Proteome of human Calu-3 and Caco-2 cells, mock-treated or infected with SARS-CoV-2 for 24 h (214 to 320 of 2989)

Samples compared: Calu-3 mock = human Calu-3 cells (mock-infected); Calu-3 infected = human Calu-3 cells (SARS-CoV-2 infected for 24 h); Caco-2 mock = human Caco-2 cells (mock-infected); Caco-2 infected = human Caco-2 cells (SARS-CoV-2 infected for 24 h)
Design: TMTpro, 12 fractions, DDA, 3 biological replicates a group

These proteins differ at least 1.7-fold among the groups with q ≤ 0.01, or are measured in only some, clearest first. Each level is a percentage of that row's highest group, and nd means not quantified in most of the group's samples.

ENPEP – Glutamyl aminopeptidase — Calu-3 mock = 27, Calu-3 infected = 28, Caco-2 mock = 100, Caco-2 infected = 84
SERPINB8 – Serpin B8 — Calu-3 mock = 39, Calu-3 infected = 100, Caco-2 mock = 21, Caco-2 infected = 21
FAM3C – Protein FAM3C — Calu-3 mock = 100, Calu-3 infected = 46, Caco-2 mock = 27, Caco-2 infected = 26
PGM3 – Phosphoacetylglucosamine mutase — Calu-3 mock = 26, Calu-3 infected = 42, Caco-2 mock = 100, Caco-2 infected = 92
CADM1 – Cell adhesion molecule 1 — Calu-3 mock = 26, Calu-3 infected = 25, Caco-2 mock = 98, Caco-2 infected = 100
PAFAH1B2 – Platelet-activating factor acetylhydrolase IB subunit alpha2 — Calu-3 mock = 23, Calu-3 infected = 41, Caco-2 mock = 100, Caco-2 infected = 89
ST6GALNAC1 – Alpha-N-acetylgalactosaminide alpha-2,6-sialyltransferase 1 — Calu-3 mock = 100, Calu-3 infected = 50, Caco-2 mock = 22, Caco-2 infected = 20
NIN – Ninein — Calu-3 mock = 20, Calu-3 infected = 20, Caco-2 mock = 67, Caco-2 infected = 100
NES – Nestin — Calu-3 mock = 100, Calu-3 infected = 76, Caco-2 mock = 28, Caco-2 infected = 26
GCHFR – GTP cyclohydrolase 1 feedback regulatory protein — Calu-3 mock = 26, Calu-3 infected = 29, Caco-2 mock = 100, Caco-2 infected = 88
GABRP – Gamma-aminobutyric acid receptor subunit pi — Calu-3 mock = 100, Calu-3 infected = 35, Caco-2 mock = 25, Caco-2 infected = 24
MGMT – Methylated-DNA--protein-cysteine methyltransferase — Calu-3 mock = 26, Calu-3 infected = 27, Caco-2 mock = 96, Caco-2 infected = 100
TBC1D4 – TBC1 domain family member 4 — Calu-3 mock = 27, Calu-3 infected = 30, Caco-2 mock = 95, Caco-2 infected = 100
MLEC – Malectin — Calu-3 mock = 100, Calu-3 infected = 75, Caco-2 mock = 27, Caco-2 infected = 27
SEMA7A – Semaphorin-7A — Calu-3 mock = 100, Calu-3 infected = 56, Caco-2 mock = 23, Caco-2 infected = 24
CES1 – Liver carboxylesterase 1 — Calu-3 mock = 27, Calu-3 infected = 30, Caco-2 mock = 100, Caco-2 infected = 100
SLC39A8 – Metal cation symporter ZIP8 — Calu-3 mock = 28, Calu-3 infected = 22, Caco-2 mock = 100, Caco-2 infected = 65
GALNT14 – Polypeptide N-acetylgalactosaminyltransferase 14 — Calu-3 mock = 100, Calu-3 infected = 71, Caco-2 mock = 25, Caco-2 infected = 25
ITGB6 – Integrin beta-6 — Calu-3 mock = 100, Calu-3 infected = 53, Caco-2 mock = 19, Caco-2 infected = 21
COTL1 – Coactosin-like protein — Calu-3 mock = 25, Calu-3 infected = 65, Caco-2 mock = 100, Caco-2 infected = 96
HLA-DRB1 – HLA class II histocompatibility antigen, DRB1 beta chain — Calu-3 mock = 100, Calu-3 infected = 74, Caco-2 mock = 26, Caco-2 infected = 27
LDHB – L-lactate dehydrogenase B chain — Calu-3 mock = 22, Calu-3 infected = 51, Caco-2 mock = 100, Caco-2 infected = 85
PGAM1 – Phosphoglycerate mutase 1 — Calu-3 mock = 25, Calu-3 infected = 45, Caco-2 mock = 100, Caco-2 infected = 89
HMGN5 – High mobility group nucleosome-binding domain-containing protein 5 — Calu-3 mock = 100, Calu-3 infected = 94, Caco-2 mock = 21, Caco-2 infected = 22
FOLR1 – Folate receptor alpha — Calu-3 mock = 28, Calu-3 infected = 27, Caco-2 mock = 100, Caco-2 infected = 95
CCN2 – CCN family member 2 — Calu-3 mock = 100, Calu-3 infected = 78, Caco-2 mock = 21, Caco-2 infected = 25
CTSC – Dipeptidyl peptidase 1 — Calu-3 mock = 100, Calu-3 infected = 74, Caco-2 mock = 27, Caco-2 infected = 27
QPRT – Nicotinate-nucleotide pyrophosphorylase [carboxylating] — Calu-3 mock = 30, Calu-3 infected = 27, Caco-2 mock = 97, Caco-2 infected = 100
EPDR1 – Mammalian ependymin-related protein 1 — Calu-3 mock = 100, Calu-3 infected = 69, Caco-2 mock = 19, Caco-2 infected = 24
UBE2D2 – Ubiquitin-conjugating enzyme E2 D2 — Calu-3 mock = 20, Calu-3 infected = 46, Caco-2 mock = 100, Caco-2 infected = 92
AXL – Tyrosine-protein kinase receptor UFO — Calu-3 mock = 100, Calu-3 infected = 53, Caco-2 mock = 23, Caco-2 infected = 23
MACROD1 – ADP-ribose glycohydrolase MACROD1 — Calu-3 mock = 100, Calu-3 infected = 85, Caco-2 mock = 27, Caco-2 infected = 24
LGALS2 – Galectin-2 — Calu-3 mock = 29, Calu-3 infected = 27, Caco-2 mock = 100, Caco-2 infected = 87
GPRC5A – Retinoic acid-induced protein 3 — Calu-3 mock = 100, Calu-3 infected = 77, Caco-2 mock = 23, Caco-2 infected = 23
NFIC – Nuclear factor 1 C-type — Calu-3 mock = 100, Calu-3 infected = 82, Caco-2 mock = 25, Caco-2 infected = 24
N – Nucleoprotein from Severe acute respiratory syndrome coronavirus 2 — Calu-3 mock = nd, Calu-3 infected = 100, Caco-2 mock = nd, Caco-2 infected = 22
BCAP31 – B-cell receptor-associated protein 31 — Calu-3 mock = 100, Calu-3 infected = 65, Caco-2 mock = 28, Caco-2 infected = 28
COMMD1 – COMM domain-containing protein 1 — Calu-3 mock = 21, Calu-3 infected = 41, Caco-2 mock = 94, Caco-2 infected = 100
FAS – Tumor necrosis factor receptor superfamily member 6 — Calu-3 mock = 100, Calu-3 infected = 93, Caco-2 mock = 24, Caco-2 infected = 23
TYMS – Thymidylate synthase — Calu-3 mock = 27, Calu-3 infected = 34, Caco-2 mock = 95, Caco-2 infected = 100
CTSH – Pro-cathepsin H — Calu-3 mock = 100, Calu-3 infected = 62, Caco-2 mock = 29, Caco-2 infected = 27
TAP1 – Antigen peptide transporter 1 — Calu-3 mock = 100, Calu-3 infected = 90, Caco-2 mock = 27, Caco-2 infected = 38
LMNA – Prelamin-A/C — Calu-3 mock = 100, Calu-3 infected = 77, Caco-2 mock = 28, Caco-2 infected = 29
GALNT4 – Polypeptide N-acetylgalactosaminyltransferase 4 — Calu-3 mock = 100, Calu-3 infected = 74, Caco-2 mock = 28, Caco-2 infected = 29
A1CF – APOBEC1 complementation factor — Calu-3 mock = 28, Calu-3 infected = 33, Caco-2 mock = 98, Caco-2 infected = 100
RAC2 – Ras-related C3 botulinum toxin substrate 2 — Calu-3 mock = 100, Calu-3 infected = 84, Caco-2 mock = 24, Caco-2 infected = 25
TUBGCP3 – Gamma-tubulin complex component 3 — Calu-3 mock = 15, Calu-3 infected = 100, Caco-2 mock = 32, Caco-2 infected = 39
ITGA6 – Integrin alpha-6 — Calu-3 mock = 100, Calu-3 infected = 63, Caco-2 mock = 30, Caco-2 infected = 28
ACSS1 – Acetyl-coenzyme A synthetase 2-like, mitochondrial — Calu-3 mock = 27, Calu-3 infected = 29, Caco-2 mock = 100, Caco-2 infected = 85
GSTP1 – Glutathione S-transferase P — Calu-3 mock = 26, Calu-3 infected = 56, Caco-2 mock = 100, Caco-2 infected = 91
AHCY – Adenosylhomocysteinase — Calu-3 mock = 27, Calu-3 infected = 48, Caco-2 mock = 100, Caco-2 infected = 95
SCIN – Scinderin — Calu-3 mock = 94, Calu-3 infected = 100, Caco-2 mock = 29, Caco-2 infected = 29
CLIC3 – Chloride intracellular channel protein 3 — Calu-3 mock = 28, Calu-3 infected = 32, Caco-2 mock = 100, Caco-2 infected = 74
PPME1 – Protein phosphatase methylesterase 1 — Calu-3 mock = 28, Calu-3 infected = 42, Caco-2 mock = 100, Caco-2 infected = 97
HSD17B8 – (3R)-3-hydroxyacyl-CoA dehydrogenase — Calu-3 mock = 100, Calu-3 infected = 73, Caco-2 mock = 27, Caco-2 infected = 29
ADGRL2 – Adhesion G protein-coupled receptor L2 — Calu-3 mock = 100, Calu-3 infected = 85, Caco-2 mock = 24, Caco-2 infected = 23
INA – Alpha-internexin — Calu-3 mock = 88, Calu-3 infected = 100, Caco-2 mock = 24, Caco-2 infected = 32
EVPL – Envoplakin — Calu-3 mock = 97, Calu-3 infected = 100, Caco-2 mock = 28, Caco-2 infected = 27
TUBB2A – Tubulin beta-2A chain — Calu-3 mock = 29, Calu-3 infected = 38, Caco-2 mock = 94, Caco-2 infected = 100
TSPAN8 – Tetraspanin-8 — Calu-3 mock = 100, Calu-3 infected = 94, Caco-2 mock = 29, Caco-2 infected = 27
CDK1 – Cyclin-dependent kinase 1 — Calu-3 mock = 28, Calu-3 infected = 41, Caco-2 mock = 100, Caco-2 infected = 91
CYP24A1 – 1,25-dihydroxyvitamin D(3) 24-hydroxylase, mitochondrial — Calu-3 mock = 100, Calu-3 infected = 44, Caco-2 mock = 27, Caco-2 infected = 26
PRSS8 – Prostasin — Calu-3 mock = 54, Calu-3 infected = 27, Caco-2 mock = 100, Caco-2 infected = 98
SLC9A7 – Sodium/hydrogen exchanger 7 — Calu-3 mock = 100, Calu-3 infected = 74, Caco-2 mock = 25, Caco-2 infected = 27
TFPI2 – Tissue factor pathway inhibitor 2 — Calu-3 mock = 100, Calu-3 infected = 55, Caco-2 mock = 17, Caco-2 infected = 19
TPT1 – Translationally-controlled tumor protein — Calu-3 mock = 26, Calu-3 infected = 56, Caco-2 mock = 100, Caco-2 infected = 97
IL1RAP – Interleukin-1 receptor accessory protein — Calu-3 mock = 100, Calu-3 infected = 72, Caco-2 mock = 23, Caco-2 infected = 24
LGALS4 – Galectin-4 — Calu-3 mock = 48, Calu-3 infected = 100, Caco-2 mock = 17, Caco-2 infected = 18
PRTFDC1 – Phosphoribosyltransferase domain-containing protein 1 — Calu-3 mock = 28, Calu-3 infected = 60, Caco-2 mock = 100, Caco-2 infected = 98
DSTN – Destrin — Calu-3 mock = 27, Calu-3 infected = 43, Caco-2 mock = 100, Caco-2 infected = 93
NIPSNAP2 – Protein NipSnap homolog 2 — Calu-3 mock = 100, Calu-3 infected = 79, Caco-2 mock = 25, Caco-2 infected = 27
EIF3J – Eukaryotic translation initiation factor 3 subunit J — Calu-3 mock = 29, Calu-3 infected = 42, Caco-2 mock = 98, Caco-2 infected = 100
RIGI – Antiviral innate immune response receptor RIG-I — Calu-3 mock = 28, Calu-3 infected = 40, Caco-2 mock = 54, Caco-2 infected = 100
RWDD1 – RWD domain-containing protein 1 — Calu-3 mock = 22, Calu-3 infected = 48, Caco-2 mock = 96, Caco-2 infected = 100
CRIP2 – Cysteine-rich protein 2 — Calu-3 mock = 46, Calu-3 infected = 100, Caco-2 mock = 30, Caco-2 infected = 26
SEC11A – Signal peptidase complex catalytic subunit SEC11A — Calu-3 mock = 100, Calu-3 infected = 72, Caco-2 mock = 28, Caco-2 infected = 30
CRABP1 – Cellular retinoic acid-binding protein 1 — Calu-3 mock = 29, Calu-3 infected = 28, Caco-2 mock = 100, Caco-2 infected = 94
MBOAT7 – Membrane-bound acylglycerophosphatidylinositol O-acyltransferase MBOAT7 — Calu-3 mock = 100, Calu-3 infected = 78, Caco-2 mock = 31, Caco-2 infected = 29
IKBIP – Inhibitor of nuclear factor kappa-B kinase-interacting protein — Calu-3 mock = 100, Calu-3 infected = 67, Caco-2 mock = 29, Caco-2 infected = 30
ZMPSTE24 – CAAX prenyl protease 1 homolog — Calu-3 mock = 100, Calu-3 infected = 78, Caco-2 mock = 30, Caco-2 infected = 29
MISP – Mitotic interactor and substrate of PLK1 — Calu-3 mock = 100, Calu-3 infected = 73, Caco-2 mock = 28, Caco-2 infected = 30
TGM2 – Protein-glutamine gamma-glutamyltransferase 2 — Calu-3 mock = 29, Calu-3 infected = 64, Caco-2 mock = 100, Caco-2 infected = 98
IFI16 – Gamma-interferon-inducible protein 16 — Calu-3 mock = 100, Calu-3 infected = 96, Caco-2 mock = 26, Caco-2 infected = 25
7a – ORF7a protein from Severe acute respiratory syndrome coronavirus 2 — Calu-3 mock = nd, Calu-3 infected = 100, Caco-2 mock = nd, Caco-2 infected = 20
LAMA4 – Laminin subunit alpha-4 — Calu-3 mock = 100, Calu-3 infected = 48, Caco-2 mock = 25, Caco-2 infected = 24
SLC35B2 – Adenosine 3'-phospho 5'-phosphosulfate transporter 1 — Calu-3 mock = 100, Calu-3 infected = 70, Caco-2 mock = 30, Caco-2 infected = 28
GLS – Glutaminase kidney isoform, mitochondrial — Calu-3 mock = 100, Calu-3 infected = 71, Caco-2 mock = 30, Caco-2 infected = 29
ARRB1 – Beta-arrestin-1 — Calu-3 mock = 25, Calu-3 infected = 26, Caco-2 mock = 100, Caco-2 infected = 95
UGT1A1 – UDP-glucuronosyltransferase 1A1 — Calu-3 mock = 100, Calu-3 infected = 84, Caco-2 mock = 30, Caco-2 infected = 30
HDGFL3 – Hepatoma-derived growth factor-related protein 3 — Calu-3 mock = 100, Calu-3 infected = 99, Caco-2 mock = 28, Caco-2 infected = 28
MAPRE1 – Microtubule-associated protein RP/EB family member 1 — Calu-3 mock = 28, Calu-3 infected = 50, Caco-2 mock = 100, Caco-2 infected = 92
SDC2 – Syndecan-2 — Calu-3 mock = 26, Calu-3 infected = 28, Caco-2 mock = 96, Caco-2 infected = 100
TMED3 – Transmembrane emp24 domain-containing protein 3 — Calu-3 mock = 100, Calu-3 infected = 71, Caco-2 mock = 29, Caco-2 infected = 31
FRRS1 – Ferric-chelate reductase 1 — Calu-3 mock = 100, Calu-3 infected = 57, Caco-2 mock = 27, Caco-2 infected = 25
LACTB – Serine beta-lactamase-like protein LACTB, mitochondrial — Calu-3 mock = 100, Calu-3 infected = 74, Caco-2 mock = 27, Caco-2 infected = 30
GPRC5B – G-protein coupled receptor family C group 5 member B — Calu-3 mock = 100, Calu-3 infected = 76, Caco-2 mock = 29, Caco-2 infected = 25
NHERF1 – Na(+)/H(+) exchange regulatory cofactor NHE-RF1 — Calu-3 mock = 29, Calu-3 infected = 46, Caco-2 mock = 100, Caco-2 infected = 92
RNASET2 – Ribonuclease T2 — Calu-3 mock = 100, Calu-3 infected = 68, Caco-2 mock = 26, Caco-2 infected = 25
CARD11 – Caspase recruitment domain-containing protein 11 — Calu-3 mock = 76, Calu-3 infected = 100, Caco-2 mock = 25, Caco-2 infected = 23
PPP1R2 – Protein phosphatase inhibitor 2 — Calu-3 mock = 28, Calu-3 infected = 51, Caco-2 mock = 93, Caco-2 infected = 100
MAPRE2 – Microtubule-associated protein RP/EB family member 2 — Calu-3 mock = 50, Calu-3 infected = 100, Caco-2 mock = 25, Caco-2 infected = 26
ACAT2 – Acetyl-CoA acetyltransferase, cytosolic — Calu-3 mock = 27, Calu-3 infected = 58, Caco-2 mock = 100, Caco-2 infected = 95
H1-0 – Histone H1.0 — Calu-3 mock = 38, Calu-3 infected = 30, Caco-2 mock = 97, Caco-2 infected = 100
RAP2B – Ras-related protein Rap-2b — Calu-3 mock = 100, Calu-3 infected = 95, Caco-2 mock = 29, Caco-2 infected = 30
FNDC3B – Fibronectin type III domain-containing protein 3B — Calu-3 mock = 100, Calu-3 infected = 62, Caco-2 mock = 30, Caco-2 infected = 30
ZPR1 – Zinc finger protein ZPR1 — Calu-3 mock = 30, Calu-3 infected = 40, Caco-2 mock = 100, Caco-2 infected = 98
GDI2 – Rab GDP dissociation inhibitor beta — Calu-3 mock = 28, Calu-3 infected = 58, Caco-2 mock = 100, Caco-2 infected = 97